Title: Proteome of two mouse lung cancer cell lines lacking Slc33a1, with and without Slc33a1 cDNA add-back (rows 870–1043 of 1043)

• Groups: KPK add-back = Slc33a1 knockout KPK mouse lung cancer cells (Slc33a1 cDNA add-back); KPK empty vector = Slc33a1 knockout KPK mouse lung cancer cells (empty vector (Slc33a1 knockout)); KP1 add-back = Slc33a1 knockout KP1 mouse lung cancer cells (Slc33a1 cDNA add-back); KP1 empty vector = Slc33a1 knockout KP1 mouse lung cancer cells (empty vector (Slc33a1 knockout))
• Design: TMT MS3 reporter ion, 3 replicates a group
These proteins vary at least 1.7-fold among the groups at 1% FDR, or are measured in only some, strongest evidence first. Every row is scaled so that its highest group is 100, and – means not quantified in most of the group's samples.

gene	protein_id	protein_name	KPK add-back	KPK empty vector	KP1 add-back	KP1 empty vector
Cdc42ep1	A0A0R4J0S1	Cdc42 effector protein 1	55	58	100	90
Usp30	Q3UN04	Ubiquitin carboxyl-terminal hydrolase 30	53	65	100	86
Tpbg	Q9Z0L0	Trophoblast glycoprotein	54	51	87	100
Fip1l1	Q9D824	Pre-mRNA 3'-end-processing factor FIP1	59	52	100	90
Tacc2	A0A140LIJ2	Transforming acidic coiled-coil-containing protein 2	96	100	79	53
Thumpd1	Q99J36	THUMP domain-containing protein 1	90	100	50	49
Dync1li2	Q6PDL0	Cytoplasmic dynein 1 light intermediate chain 2	79	100	57	60
Sp3	O70494	Transcription factor Sp3	55	54	100	80
Wdr3	Q8BHB4	WD repeat-containing protein 3	94	100	60	54
Prim2	P33610	DNA primase large subunit	100	80	60	51
Hspa4	Q3U2G2	Heat shock 70 kDa protein 4	100	96	57	55
Ddah2	Q99LD8	Putative hydrolase DDAH2	100	92	62	56
Ogfr	Q99PG2	Opioid growth factor receptor	74	100	54	48
Mri1	Q9CQT1	Methylthioribose-1-phosphate isomerase	100	96	67	56
Lxn	P70202	Latexin	94	100	56	51
Twf1	Q91YR1	Twinfilin-1	96	100	65	54
Fmn1	Q05860	Formin-1	54	100	49	55
Hmgcs1	Q8JZK9	Hydroxymethylglutaryl-CoA synthase, cytoplasmic	100	69	67	50
Psme3ip1	Q91WE2	PSME3-interacting protein	94	100	56	53
Cmtr2	Q8BWQ4	Cap-specific mRNA (nucleoside-2'-O-)-methyltransferase 2	100	90	60	46
Pmm2	Q9Z2M7	Phosphomannomutase 2	73	100	50	46
Dnajb1	Q9QYJ3	DnaJ homolog subfamily B member 1	100	83	66	54
Prpf40a	Q9R1C7	Pre-mRNA-processing factor 40 homolog A	68	53	100	80
Igf1r	Q60751	Insulin-like growth factor 1 receptor	55	67	95	100
Eif6	O55135	Eukaryotic translation initiation factor 6	76	100	62	54
Mgat2	Q921V5	Alpha-1,6-mannosyl-glycoprotein 2-beta-N-acetylglucosaminyltransferase	57	70	81	100
Nolc1	A0A286YDV7	Nucleolar and coiled-body phosphoprotein 1	100	86	54	66
Pdcd5	P56812	Programmed cell death protein 5	100	90	53	54
Mccc1	Q99MR8	Methylcrotonoyl-CoA carboxylase subunit alpha, mitochondrial	48	66	84	100
Phpt1	Q9DAK9	14 kDa phosphohistidine phosphatase	95	100	47	55
Oxsr1	Q6P9R2	Serine/threonine-protein kinase OSR1	87	100	56	53
Epb41l1	E9PV14	Band 4.1-like protein 1	62	51	100	74
Plcb3	P51432	1-phosphatidylinositol 4,5-bisphosphate phosphodiesterase beta-3	100	81	56	63
Retreg2	Q6NS82	Reticulophagy regulator 2	53	51	87	100
Cdk5rap3	Q99LM2	CDK5 regulatory subunit-associated protein 3	54	79	76	100
Sh3bgrl	Q9JJU8	Adapter Sh3bgrl	74	100	46	46
Pdcl3	Q8BVF2	Phosducin-like protein 3	83	100	49	65
Park7	Q99LX0	Parkinson disease protein 7 homolog	91	100	51	53
Ttc39b	Q8BYY4	Tetratricopeptide repeat protein 39B	65	55	96	100
Tmx2	Q9D710	Thioredoxin-related transmembrane protein 2	47	51	100	92
Idi1	G3XA48	Isopentenyl-diphosphate Delta-isomerase	100	66	69	51
Uba6	Q8C7R4	Ubiquitin-like modifier-activating enzyme 6	86	100	58	57
Ppme1	Q8BVQ5	Protein phosphatase methylesterase 1	100	74	53	47
Zyx	Q62523	Zyxin	66	100	63	55
Ikbip	E9QMH7	Inhibitor of nuclear factor kappa-B kinase-interacting protein	54	64	99	100
Senp3	Q9EP97	Sentrin-specific protease 3	60	50	100	78
Actr10	Q9QZB7	Actin-related protein 10	100	95	64	57
Mfap1b	C0HKD9	Microfibrillar-associated protein 1B	68	53	89	100
Brd4	Q3UH70	Bromodomain-containing protein 4	68	57	99	100
Slc5a6	Q5U4D8	Sodium-dependent multivitamin transporter	54	53	76	100
Gtpbp1	O08582	GTP-binding protein 1	100	96	64	55
Sec24a	Q3U2P1	Protein transport protein Sec24A	88	100	56	54
Nemf	Q8CCP0	Ribosome quality control complex subunit NEMF	78	100	55	51
Mob1b	Q3UDM0	MOB kinase activator 1B	100	100	64	57
Polr2m	A0A3B2WBC6	DNA-directed RNA polymerase II subunit GRINL1A	96	100	53	56
Tiprl	Q8BH58	TIP41-like protein	100	93	56	59
P3h1	A6PW84	Procollagen-proline 3-dioxygenase	59	56	87	100
Clic1	Q9Z1Q5	Chloride intracellular channel protein 1	100	86	57	57
Peak1	Q69Z38	Inactive tyrosine-protein kinase PEAK1	84	52	100	84
Med10	Q9CXU0	Mediator of RNA polymerase II transcription subunit 10	86	57	100	91
Sgta	Q8BJU0	Small glutamine-rich tetratricopeptide repeat-containing protein alpha	100	96	56	53
Prdx2	Q61171	Peroxiredoxin-2	96	100	54	53
Dnajb4	Q9D832	DnaJ homolog subfamily B member 4	100	86	49	58
Ly75	A2AW86	Lymphocyte antigen 75	56	59	100	100
Kntc1	Q8C3Y4	Kinetochore-associated protein 1	100	83	62	57
Ube2k	P61087	Ubiquitin-conjugating enzyme E2 K	91	100	56	57
Srcap	A0A087WQ44	Snf2-related CREBBP activator protein	64	58	100	94
Cd151	O35566	CD151 antigen	50	50	100	94
Setd1a	E9PYH6	Histone-lysine N-methyltransferase SETD1A	66	54	100	96
Matr3	Q8K310	Matrin-3	56	51	100	74
Kmt2d	A0A0A0MQ73	[Histone H3]-lysine(4) N-trimethyltransferase	73	51	100	73
Fam107b	A0A2I3BR29	Protein FAM107B	100	87	51	57
Cul1	Q9WTX6	Cullin-1	99	100	58	55
Ipo9	Q91YE6	Importin-9	95	100	54	67
Qser1	A0A338P6K9	Glutamine and serine-rich protein 1	62	54	100	89
Erlec1	Q8VEH8	Endoplasmic reticulum lectin 1	68	52	87	100
Nap1l4	B7ZNL2	Nap1l4 protein	100	82	58	57
Casp6	O08738	Caspase-6	100	72	63	54
Pigt	Q8BXQ2	GPI-anchor transamidase component PIGT	76	58	100	94
Phf3	B2RQG2	PHD finger protein 3	72	56	100	99
Nasp	B1AU75	Nuclear autoantigenic sperm protein	100	73	56	52
Antxr2	A0A0G2JE26	Anthrax toxin receptor	57	85	81	100
Diaph1	E9PV41	Protein diaphanous homolog 1	92	100	61	56
Eif2b5	Q8CHW4	Translation initiation factor eIF2B subunit epsilon	100	92	67	57
Cul4a	Q3TCH7	Cullin-4A	100	85	63	52
Dnajc21	E9Q8D0	DnaJ homolog subfamily C member 21	97	100	56	60
Otud4	B2RRE7	OTU domain-containing protein 4	63	50	100	80
Prps2	Q9CS42	Ribose-phosphate pyrophosphokinase 2	87	100	67	57
Paxip1	Q6NZQ4	PAX-interacting protein 1	66	53	100	80
Ddrgk1	Q80WW9	DDRGK domain-containing protein 1	52	72	81	100
Npc1	O35604	NPC intracellular cholesterol transporter 1	51	64	81	100
Prrc1	Q3UPH1	Protein PRRC1	77	100	54	56
Rtn4	Q99P72	Reticulon-4	55	63	100	99
Tm9sf4	Q8BH24	Transmembrane 9 superfamily member 4	55	68	79	100
Itgb1	P09055	Integrin beta-1	64	53	100	90
Mad1l1	Q9WTX8	Mitotic spindle assembly checkpoint protein MAD1	55	61	89	100
Timp2	P25785	Metalloproteinase inhibitor 2	62	52	100	96
Cip2a	D3Z7B5	Protein CIP2A	100	95	56	60
Ranbp3	A0A3B2WCL5	Ran-binding protein 3	100	86	56	55
Abhd2	Q9QXM0	Monoacylglycerol lipase ABHD2	78	51	78	100
Fgfr1op2	Q9CRA9	FGFR1 oncogene partner 2 homolog	55	76	95	100
Ncald	Q91X97	Neurocalcin-delta	66	53	87	100
Itch	Q8C863	E3 ubiquitin-protein ligase Itchy	52	59	84	100
Adck1	Q9D0L4	AarF domain-containing protein kinase 1	54	90	85	100
Anxa5	P48036	Annexin A5	92	100	51	57
Tmed5	Q9CXE7	Transmembrane emp24 domain-containing protein 5	54	57	91	100
Mmab	Q9D273	Corrinoid adenosyltransferase MMAB	56	59	92	100
Mydgf	Q9CPT4	Myeloid-derived growth factor	53	51	90	100
Rrp12	Q6P5B0	RRP12-like protein	98	100	53	58
Jpt1	P97825	Jupiter microtubule associated homolog 1	100	85	55	52
Q9D937	Q9D937	Uncharacterized protein C11orf98 homolog	98	100	67	57
Nup153	E9Q3G8	Nuclear pore complex protein Nup153	67	54	100	89
Tmem59	Q9QY73	Transmembrane protein 59	69	56	94	100
Gng12	A0A0N4SW28	Guanine nucleotide-binding protein subunit gamma	55	63	74	100
Dynlrb1	A2AVR9	Dynein light chain roadblock	80	100	60	55
Chd3	B1AR17	DNA helicase	54	55	100	96
Arpp19	E9Q827	cAMP-regulated phosphoprotein 19	100	80	55	54
Sec16a	E9QAT4	Protein transport protein Sec16A	68	100	58	57
Dnttip1	Q99LB0	Deoxynucleotidyltransferase terminal-interacting protein 1	57	68	100	86
Rnf114	Q9ET26	E3 ubiquitin-protein ligase RNF114	84	100	52	53
Tpr	F6ZDS4	Nucleoprotein TPR	75	56	99	100
Mapk3	D3Z3G6	Mitogen-activated protein kinase	100	78	54	63
Cenpe	E9QKK1	Centromere-associated protein E	100	90	73	51
Ppm1a	P49443	Protein phosphatase 1A	94	100	54	60
Dync1i2	A2BFF9	Cytoplasmic dynein 1 intermediate chain 2	82	100	58	53
Cltb	Q6IRU5	Clathrin light chain B	85	100	57	55
Sdf2l1	Q9ESP1	Stromal cell-derived factor 2-like protein 1	57	100	72	68
Pdia3	P27773	Protein disulfide-isomerase A3	55	69	90	100
Sox4	Q06831	Transcription factor SOX-4	69	53	100	97
Zmym2	Q9CU65	Zinc finger MYM-type protein 2	74	52	100	86
Msln	A0A494B9A6	Mesothelin	56	94	73	100
Gdi1	P50396	Rab GDP dissociation inhibitor alpha	100	86	56	57
Atp5mj	P56379	ATP synthase F(0) complex subunit j, mitochondrial	54	69	71	100
Ccar2	Q8VDP4	Cell cycle and apoptosis regulator protein 2	82	54	99	100
Pgam5	Q8BX10	Serine/threonine-protein phosphatase PGAM5, mitochondrial	56	66	100	95
Cav2	Q9WVC3	Caveolin-2	53	72	91	100
Cpe	Q00493	Carboxypeptidase E	100	74	76	57
Prmt7	Q922X9	Protein arginine N-methyltransferase 7	89	100	64	54
Pfdn6	Q03958	Prefoldin subunit 6	87	100	55	53
Ppt1	O88531	Palmitoyl-protein thioesterase 1	81	53	70	100
Vwa5a	Q99KC8	von Willebrand factor A domain-containing protein 5A	57	100	67	84
Wdr12	Q9JJA4	Ribosome biogenesis protein WDR12	58	100	61	75
Cops5	O35864	COP9 signalosome complex subunit 5	96	100	56	69
Acaa1b	Q8VCH0	3-ketoacyl-CoA thiolase B, peroxisomal	72	100	56	81
Tex2	Q6ZPJ0	Testis-expressed protein 2	100	74	57	97
Jund	P15066	Transcription factor JunD	58	100	56	79
Usp16	Q99LG0	Ubiquitin carboxyl-terminal hydrolase 16	89	100	54	71
Pin4	Q9CWW6	Peptidyl-prolyl cis-trans isomerase NIMA-interacting 4	100	79	57	59
Jpt2	Q6PGH2	Jupiter microtubule associated homolog 2	92	100	57	65
Atp11c	F6Q8D3	Phospholipid-transporting ATPase	70	53	100	89
Magohb	A0A023T778	Mago nashi protein	100	80	68	54
Rbm47	D3Z113	RNA-binding protein 47	69	56	100	84
Gemin5	A2AFQ9	Gem-associated protein 5	87	100	67	58
Tmem106b	Q80X71	Transmembrane protein 106B	56	54	83	100
Pdk1	Q8BFP9	[Pyruvate dehydrogenase (acetyl-transferring)] kinase isozyme 1, mitochondrial	75	56	96	100
Sgpp1	Q9JI99	Sphingosine-1-phosphate phosphatase 1	57	100	76	96
Edc4	G5E896	Enhancer of mRNA-decapping protein 4	100	74	62	56
Cdkal1	Q91WE6	Threonylcarbamoyladenosine tRNA methylthiotransferase	66	56	100	90
Saraf	A0A0R4J0D1	Store-operated calcium entry-associated regulatory factor	66	55	89	100
Ptp4a2	O70274	Protein tyrosine phosphatase type IVA 2	64	56	100	74
Slc39a10	Q6P5F6	Zinc transporter ZIP10	66	56	100	93
Nucb2	P81117	Nucleobindin-2	57	82	78	100
Ppia	P17742	Peptidyl-prolyl cis-trans isomerase A	83	100	56	60
Nfxl1	E9Q8I7	Nuclear transcription factor, X-box-binding-like 1	55	73	100	96
Sccpdh	Q8R127	Saccharopine dehydrogenase-like oxidoreductase	60	56	78	100
Pola1	P33609	DNA polymerase alpha catalytic subunit	100	87	79	55
Nudc	O35685	Nuclear migration protein nudC	100	87	58	57
Psma6	Q9QUM9	Proteasome subunit alpha type-6	100	84	62	57
Nutf2	P61971	Nuclear transport factor 2	86	100	60	57
Snx3	Q78ZM0	Sorting nexin-3	84	100	57	66
Gpc1	Q9QZF2	Glypican-1	100	93	57	78
Fcho2	Q3UQN2	F-BAR domain only protein 2	76	91	57	100
Armc1	Q9D7A8	Armadillo repeat-containing protein 1	72	58	96	100
Lnpk	Q7TQ95	Endoplasmic reticulum junction formation protein lunapark	58	59	97	100